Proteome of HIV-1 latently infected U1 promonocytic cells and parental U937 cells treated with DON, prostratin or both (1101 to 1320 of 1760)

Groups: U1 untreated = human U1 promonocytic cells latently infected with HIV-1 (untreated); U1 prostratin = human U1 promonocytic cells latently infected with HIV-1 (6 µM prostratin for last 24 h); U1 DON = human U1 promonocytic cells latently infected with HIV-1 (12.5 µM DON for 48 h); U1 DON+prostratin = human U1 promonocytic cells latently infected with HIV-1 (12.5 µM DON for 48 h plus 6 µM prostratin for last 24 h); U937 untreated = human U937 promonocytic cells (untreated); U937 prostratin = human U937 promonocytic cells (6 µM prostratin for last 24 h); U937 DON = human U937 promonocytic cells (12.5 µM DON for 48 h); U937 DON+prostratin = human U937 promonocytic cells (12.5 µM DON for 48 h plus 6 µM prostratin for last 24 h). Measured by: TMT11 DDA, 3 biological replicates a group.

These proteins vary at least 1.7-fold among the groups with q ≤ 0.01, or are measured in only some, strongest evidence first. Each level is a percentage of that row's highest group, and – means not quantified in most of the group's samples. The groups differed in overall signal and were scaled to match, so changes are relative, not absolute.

symbol,name,U1 untreated,U1 prostratin,U1 DON,U1 DON+prostratin,U937 untreated,U937 prostratin,U937 DON,U937 DON+prostratin
RPS15,Small ribosomal subunit protein uS19,98,100,68,75,75,65,46,49
RBM47,RNA-binding protein 47,59,100,88,85,49,67,54,56
NIBAN1,Protein Niban 1,75,98,98,100,57,67,74,78
PUM3,Pumilio homolog 3,100,91,65,62,60,56,46,47
ADGRA2,Adhesion G protein-coupled receptor A2,45,100,99,74,29,39,66,71
ABHD12,Lysophosphatidylserine lipase ABHD12,61,66,81,76,55,64,100,99
ATG4B,Cysteine protease ATG4B,52,57,55,56,80,90,93,100
SLX9,Ribosome biogenesis protein SLX9 homolog,100,81,42,38,82,91,54,53
ACOT9,"Acyl-coenzyme A thioesterase 9, mitochondrial",82,100,84,89,56,61,63,67
RPS21,Small ribosomal subunit protein eS21,100,87,64,58,80,70,51,54
PDXP,Chronophin,59,47,62,59,72,84,94,100
RRP12,RRP12-like protein,100,91,66,68,88,83,58,53
TERF2IP,Telomeric repeat-binding factor 2-interacting protein 1,54,54,53,54,96,100,89,93
ADAM17,Disintegrin and metalloproteinase domain-containing protein 17,76,100,77,92,55,60,64,76
COQ9,"Ubiquinone biosynthesis protein COQ9, mitochondrial",57,48,67,68,73,70,100,88
ECD,Protein ecdysoneless homolog,65,100,58,57,67,62,49,49
NDRG1,Protein NDRG1,53,100,64,59,58,68,61,64
FTSJ1,tRNA (cytidine(32)/guanosine(34)-2'-O)-methyltransferase,78,81,61,56,100,95,73,71
TAX1BP1,Tax1-binding protein 1,100,76,94,86,72,62,66,57
NRP1,Neuropilin-1,45,100,51,52,37,53,47,74
COPRS,Coordinator of PRMT5 and differentiation stimulator,53,94,64,100,46,53,50,50
RNF114,E3 ubiquitin-protein ligase RNF114,100,83,88,81,73,63,62,56
PPIH,Peptidyl-prolyl cis-trans isomerase H,74,60,64,56,95,100,94,98
CCDC174,Coiled-coil domain-containing protein 174,94,69,100,90,54,51,66,60
IL2RG,Cytokine receptor common subunit gamma,61,100,50,56,65,75,37,38
NRGN,Neurogranin,82,100,91,94,86,82,57,51
AFDN,Afadin,72,65,59,54,89,100,89,92
CD74,HLA class II histocompatibility antigen gamma chain,81,58,100,76,56,47,45,46
DIS3L2,DIS3-like exonuclease 2,100,94,85,81,54,60,63,67
HDAC7,Histone deacetylase 7,49,72,46,52,56,100,48,61
CDV3,Protein CDV3 homolog,100,94,76,82,82,78,60,57
RPL22L1,Ribosomal protein eL22-like,82,100,45,50,26,27,30,27
TOP2A,DNA topoisomerase 2-alpha,55,41,98,95,44,33,100,76
BSG,Basigin,90,82,65,61,93,63,100,57
DTYMK,Thymidylate kinase,61,54,62,58,81,82,97,100
SCCPDH,Saccharopine dehydrogenase-like oxidoreductase,65,65,100,96,48,61,81,80
ECHS1,"Enoyl-CoA hydratase, mitochondrial",90,87,100,96,57,54,71,74
CERS6,Ceramide synthase 6,79,82,89,100,48,47,61,62
PRKAA1,5'-AMP-activated protein kinase catalytic subunit alpha-1,54,59,62,66,78,96,95,100
ERCC5,DNA excision repair protein ERCC-5,100,99,90,93,64,55,51,50
LPP,Lipoma-preferred partner,66,100,75,83,52,67,64,70
FCHO1,F-BAR domain only protein 1,63,58,72,72,98,100,96,88
WDFY4,WD repeat- and FYVE domain-containing protein 4,68,100,73,79,57,58,60,62
SNX20,Sorting nexin-20,46,48,51,41,100,92,56,46
OSGEPL1,"tRNA N6-adenosine threonylcarbamoyltransferase, mitochondrial",90,91,100,97,49,45,56,50
MAP4,Microtubule-associated protein 4,100,95,88,90,67,56,61,54
IL16,Pro-interleukin-16,51,73,57,60,60,100,64,73
GLIPR2,Golgi-associated plant pathogenesis-related protein 1,88,100,91,90,64,55,97,99
NUBP2,Cytosolic Fe-S cluster assembly factor NUBP2,67,52,60,53,84,86,89,100
SH3GL1,Endophilin-A2,49,59,48,51,83,100,81,86
PPP2CB,Serine/threonine-protein phosphatase 2A catalytic subunit beta isoform,73,100,86,95,52,65,54,62
FLI1,Friend leukemia integration 1 transcription factor,82,61,64,54,100,98,71,68
SRI,Sorcin,100,83,91,84,57,57,62,63
SFXN3,Sideroflexin-3,69,76,100,99,48,58,72,80
PIK3C3,Phosphatidylinositol 3-kinase catalytic subunit type 3,96,100,74,73,54,51,50,50
HIBADH,"3-hydroxyisobutyrate dehydrogenase, mitochondrial",63,57,74,68,67,74,96,100
NUMB,Protein numb homolog,64,100,60,68,42,52,45,43
CZIB,CXXC motif containing zinc binding protein,66,54,62,61,100,81,92,86
TERF2,Telomeric repeat-binding factor 2,49,55,64,67,84,91,96,100
CDK14,Cyclin-dependent kinase 14,67,79,72,80,54,100,48,68
LYRM7,Complex III assembly factor LYRM7,56,45,52,50,100,85,96,95
FGD4,"FYVE, RhoGEF and PH domain-containing protein 4",63,100,66,71,56,69,60,69
TOR4A,Torsin-4A,70,92,100,100,56,72,71,74
MRPL11,Large ribosomal subunit protein uL11m,97,80,59,57,100,96,83,85
PRKAB1,5'-AMP-activated protein kinase subunit beta-1,49,49,49,49,84,100,89,98
SHC1,SHC-transforming protein 1,100,88,92,91,61,58,56,64
NDUFAF1,"Complex I intermediate-associated protein 30, mitochondrial",58,50,58,53,80,79,95,100
YJU2,Splicing factor YJU2,63,56,62,62,100,89,80,73
SAMSN1,SAM domain-containing protein SAMSN-1,48,58,60,54,82,100,74,81
CHMP7,Charged multivesicular body protein 7,80,84,93,100,62,55,65,63
NCEH1,Neutral cholesterol ester hydrolase 1,64,100,87,91,53,64,83,90
MTRR,Methionine synthase reductase,77,100,64,69,61,51,50,48
KCNAB2,Voltage-gated potassium channel subunit beta-2,61,56,61,57,93,100,98,95
NACA2,Nascent polypeptide-associated complex subunit alpha-2,100,97,70,70,84,89,57,49
HDGFL2,Hepatoma-derived growth factor-related protein 2,65,66,52,54,100,93,76,69
SRBD1,S1 RNA-binding domain-containing protein 1,65,65,100,96,64,56,99,96
CYB5R1,NADH-cytochrome b5 reductase 1,78,100,95,90,49,64,64,66
TATDN1,Deoxyribonuclease TATDN1,59,57,65,71,88,92,91,100
ZNRD2,Protein ZNRD2,100,71,79,77,72,51,52,54
NIPSNAP2,Protein NipSnap homolog 2,59,53,71,69,75,78,100,92
KDM5C,Lysine-specific demethylase 5C,89,100,66,74,73,73,52,55
DMXL2,DmX-like protein 2,66,69,57,57,100,93,74,75
OGT,UDP-N-acetylglucosamine--peptide N-acetylglucosaminyltransferase 110 kDa subunit,58,61,84,86,65,68,100,100
PKLR,Pyruvate kinase PKLR,53,100,60,100,56,73,32,51
DEPTOR,DEP domain-containing mTOR-interacting protein,56,42,41,43,100,78,66,55
DYNC2H1,Cytoplasmic dynein 2 heavy chain 1,54,53,61,62,83,83,99,100
FAHD1,"Oxaloacetate tautomerase FAHD1, mitochondrial",45,43,61,60,68,67,88,100
RPL37,Large ribosomal subunit protein eL37,100,96,56,50,88,66,55,43
LGALS8,Galectin-8,79,100,84,83,58,89,61,56
CFAP298,Cilia- and flagella-associated protein 298,82,58,72,60,100,85,84,79
MRPL3,Large ribosomal subunit protein uL3m,85,67,60,57,98,100,86,80
COX7B,"Cytochrome c oxidase subunit 7B, mitochondrial",78,64,61,48,100,90,71,68
GTF3A,Transcription factor IIIA,100,74,92,92,87,55,85,83
TBC1D9B,TBC1 domain family member 9B,88,100,87,91,60,57,67,66
BUD23,18S rRNA (guanine-N(7))-methyltransferase,66,61,59,54,100,66,72,67
DGKD,Diacylglycerol kinase delta,61,100,65,74,46,88,36,53
MT-CO2,Cytochrome c oxidase subunit 2,75,72,85,86,51,59,94,100
RAB20,Ras-related protein Rab-20,71,62,89,81,61,47,100,98
RPF1,Ribosome production factor 1,67,88,55,58,97,100,52,51
CKS1B,Cyclin-dependent kinases regulatory subunit 1,79,100,70,82,82,78,57,62
HNMT,Histamine N-methyltransferase,53,74,64,63,90,100,89,91
ABCB10,"ATP-binding cassette sub-family B member 10, mitochondrial",100,85,100,98,55,51,68,67
VKORC1,Vitamin K epoxide reductase complex subunit 1,73,73,95,100,59,53,82,86
ZNF622,Cytoplasmic 60S subunit biogenesis factor ZNF622,78,100,59,72,66,68,54,50
ASDURF,ASNSD1 upstream open reading frame protein,100,87,100,98,56,58,63,68
MRPS34,Small ribosomal subunit protein mS34,67,50,58,52,83,89,97,100
LRWD1,Leucine-rich repeat and WD repeat-containing protein 1,55,59,68,64,79,79,93,100
BRD2,Bromodomain-containing protein 2,79,75,57,60,97,100,57,62
SPN,Leukosialin,100,74,81,75,86,56,68,60
ARPC1A,Actin-related protein 2/3 complex subunit 1A,84,95,95,100,55,66,68,68
FOXRED1,FAD-dependent oxidoreductase domain-containing protein 1,65,57,64,62,84,81,96,100
POLR2J,DNA-directed RNA polymerase II subunit RPB11-a,59,64,65,55,80,89,97,100
ERBIN,Erbin,58,73,50,52,72,100,59,71
NPEPL1,Probable aminopeptidase NPEPL1,100,78,98,88,50,56,51,53
CTSA,Lysosomal protective protein,100,83,76,68,68,71,54,58
HS2ST1,Heparan sulfate 2-O-sulfotransferase 1,55,88,74,93,71,78,88,100
C11orf54,Ester hydrolase C11orf54,40,46,40,43,77,100,86,100
RPL34,Large ribosomal subunit protein eL34,85,100,58,57,95,100,66,66
RAB11FIP1,Rab11 family-interacting protein 1,77,83,100,88,63,55,65,51
SOD2,"Superoxide dismutase [Mn], mitochondrial",61,51,95,100,44,52,85,96
ACOT13,Acyl-coenzyme A thioesterase 13,54,55,69,58,71,83,89,100
FAR1,Fatty acyl-CoA reductase 1,100,85,67,79,70,62,51,54
PLS1,Plastin-1,56,65,60,65,90,100,86,92
POLR3GL,DNA-directed RNA polymerase III subunit RPC7-like,34,65,63,66,81,90,100,80
NEDD1,Protein NEDD1,58,58,56,58,100,96,78,70
FOXRED2,FAD-dependent oxidoreductase domain-containing protein 2,100,92,99,84,51,47,58,58
RPL28,Large ribosomal subunit protein eL28,57,78,59,58,99,100,77,74
CCDC51,Mitochondrial potassium channel,86,69,100,97,62,54,75,74
ARL2,ADP-ribosylation factor-like protein 2,71,55,67,61,82,80,93,100
PI4KB,Phosphatidylinositol 4-kinase beta,97,100,76,86,63,65,53,55
GRB10,Growth factor receptor-bound protein 10,100,69,94,88,54,51,53,54
STAT5B,Signal transducer and activator of transcription 5B,66,56,64,60,94,95,100,100
NMNAT1,Nicotinamide/nicotinic acid mononucleotide adenylyltransferase 1,57,66,74,73,80,88,100,97
AARSD1,Alanyl-tRNA editing protein Aarsd1,73,57,72,67,89,81,100,97
HSDL1,Inactive hydroxysteroid dehydrogenase-like protein 1,50,58,70,74,64,74,100,99
KIF3B,Kinesin-like protein KIF3B,74,89,88,100,54,62,75,74
CYRIA,CYFIP-related Rac1 interactor A,58,71,61,63,88,98,100,95
QSOX1,Sulfhydryl oxidase 1,100,63,78,78,75,42,56,36
KLC2,Kinesin light chain 2,96,94,93,100,52,57,52,51
RSL24D1,Probable ribosome biogenesis protein RLP24,100,89,73,66,96,86,69,55
TJAP1,Tight junction-associated protein 1,70,88,92,100,55,59,61,69
HJURP,Holliday junction recognition protein,95,79,100,81,54,57,58,56
CTBP1,C-terminal-binding protein 1,62,57,59,57,93,93,100,96
HTRA2,"Serine protease HTRA2, mitochondrial",63,50,48,45,96,100,84,93
FAM32A,Protein FAM32A,100,80,57,60,69,55,42,38
TRIO,Triple functional domain protein,76,100,88,94,59,65,58,51
PHC2,Polyhomeotic-like protein 2,50,56,61,63,85,97,90,100
ARPP19,cAMP-regulated phosphoprotein 19,63,58,54,57,100,95,64,65
SRSF10,Serine/arginine-rich splicing factor 10,64,58,56,52,79,86,88,100
XPC,DNA repair protein complementing XP-C cells,37,34,60,57,49,45,100,73
CORO1A,Coronin-1A,95,96,100,88,56,68,68,72
PIP5K1A,Phosphatidylinositol 4-phosphate 5-kinase type-1 alpha,73,94,62,100,42,37,54,36
RIDA,2-iminobutanoate/2-iminopropanoate deaminase,70,47,72,58,85,91,97,100
L3HYPDH,Trans-3-hydroxy-L-proline dehydratase,39,41,56,64,65,77,100,98
ZFYVE19,Abscission/NoCut checkpoint regulator,72,78,96,100,56,53,71,69
TIMP1,Metalloproteinase inhibitor 1,53,100,52,66,55,60,42,46
CDCA5,Sororin,66,50,93,87,52,55,100,98
C8orf82,UPF0598 protein C8orf82,85,81,93,100,53,49,61,59
PRUNE1,Exopolyphosphatase PRUNE1,76,67,100,99,52,66,74,74
DNAJC17,DnaJ homolog subfamily C member 17,66,55,64,61,100,83,88,77
BAZ1B,Tyrosine-protein kinase BAZ1B,67,52,100,90,42,37,73,60
JPT2,Jupiter microtubule associated homolog 2,100,82,81,84,76,72,59,56
CDC123,Translation initiation factor eIF2 assembly protein,69,100,58,65,73,64,52,53
MPHOSPH6,M-phase phosphoprotein 6,65,57,70,64,99,88,100,96
FCF1,rRNA-processing protein FCF1 homolog,99,89,54,59,91,100,54,43
SNRPE,Small nuclear ribonucleoprotein E,55,69,64,63,93,93,100,98
ESPL1,Separin,73,75,94,100,54,68,65,69
BCOR,BCL-6 corepressor,100,76,69,60,82,71,47,43
NSD3,Histone-lysine N-methyltransferase NSD3,75,74,88,100,54,49,61,59
RFC1,Replication factor C subunit 1,56,43,66,59,58,53,100,93
NOLC1,Nucleolar and coiled-body phosphoprotein 1,88,56,75,72,100,72,73,65
RNF113A,E3 ubiquitin-protein ligase RNF113A,64,56,82,85,100,89,99,94
E2F8,Transcription factor E2F8,53,46,100,84,48,48,69,67
FLCN,Folliculin,94,100,74,69,65,73,52,56
CPNE4,Copine-4,45,100,95,82,43,49,76,80
MALT1,Mucosa-associated lymphoid tissue lymphoma translocation protein 1,55,100,64,70,67,89,74,86
LMAN2L,VIP36-like protein,73,84,91,100,51,56,76,78
PQBP1,Polyglutamine-binding protein 1,100,90,80,72,93,82,64,56
PRKACA,cAMP-dependent protein kinase catalytic subunit alpha,56,71,65,68,84,100,79,76
MCTS1,Malignant T-cell-amplified sequence 1,56,60,68,69,80,94,96,100
ECE1,Endothelin-converting enzyme 1,100,91,91,84,58,47,62,61
FCGRT,IgG receptor FcRn large subunit p51,43,54,49,41,75,100,45,45
SIRT5,"NAD-dependent protein deacylase sirtuin-5, mitochondrial",77,65,100,93,56,47,58,54
LPCAT3,Lysophospholipid acyltransferase 5,79,57,85,100,48,45,68,68
ZNF48,Zinc finger protein 48,66,48,100,71,43,38,55,40
C9orf40,Uncharacterized protein C9orf40,100,73,64,83,70,61,48,50
H2AC6,Histone H2A type 1-C,56,44,58,50,75,72,100,84
RTN3,Reticulon-3,54,55,73,82,77,63,94,100
TCF12,Transcription factor 12,63,41,42,51,100,100,49,54
DDX54,ATP-dependent RNA helicase DDX54,74,63,62,57,100,98,58,56
PLA2G15,Lysosomal phospholipase A and acyltransferase,62,100,61,63,56,76,62,66
UCK2,Uridine-cytidine kinase 2,100,61,68,56,71,58,52,49
COX19,Cytochrome c oxidase assembly protein COX19,75,65,60,54,95,100,83,78
RBM42,RNA-binding protein 42,52,56,66,68,92,100,85,80
TBL1X,F-box-like/WD repeat-containing protein TBL1X,96,77,93,100,63,61,60,52
TMT1B,Thiol S-methyltransferase TMT1B,45,38,49,51,74,77,100,96
AGPAT2,1-acyl-sn-glycerol-3-phosphate acyltransferase beta,75,74,100,96,49,52,65,66
DRAP1,Dr1-associated corepressor,52,63,61,57,100,92,90,86
RNF146,E3 ubiquitin-protein ligase RNF146,79,100,53,43,61,75,50,47
SCO1,"Protein SCO1 homolog, mitochondrial",100,80,98,80,55,61,63,67
S1PR4,Sphingosine 1-phosphate receptor 4,60,50,49,46,100,83,76,62
MTURN,Maturin,89,71,97,100,49,60,63,61
POLR1E,DNA-directed RNA polymerase I subunit RPA49,77,56,100,97,62,53,80,75
EPPK1,Epiplakin,60,100,45,43,45,40,35,40
CHCHD3,MICOS complex subunit MIC19,60,54,68,61,82,76,100,87
PTP4A2,Protein tyrosine phosphatase type IVA 2,65,68,46,48,70,100,62,59
NTHL1,Endonuclease III-like protein 1,87,45,61,57,96,73,100,92
TYW1,S-adenosyl-L-methionine-dependent tRNA 4-demethylwyosine synthase TYW1,89,83,100,95,60,52,65,63
ASF1B,Histone chaperone ASF1B,60,54,74,68,83,74,86,100
CERS5,Ceramide synthase 5,68,72,81,100,45,46,51,57
SH3RF1,E3 ubiquitin-protein ligase SH3RF1,50,100,71,75,57,64,69,76
SRFBP1,Serum response factor-binding protein 1,96,100,61,61,79,67,52,48
RPL30,Large ribosomal subunit protein eL30,100,96,77,74,78,67,62,55
DAG1,Dystroglycan 1,100,58,70,43,73,52,77,50
GSTP1,Glutathione S-transferase P,100,78,96,82,57,64,60,64
QPCTL,Glutaminyl-peptide cyclotransferase-like protein,74,68,98,100,61,57,78,76
ARK2N,Protein ARK2N,48,69,62,69,100,99,89,88
TOR1A,Torsin-1A,73,100,99,99,53,58,68,70
DNMT3A,DNA (cytosine-5)-methyltransferase 3A,57,100,73,77,63,84,68,65
EXOSC3,Exosome complex component RRP40,64,56,71,68,85,79,89,100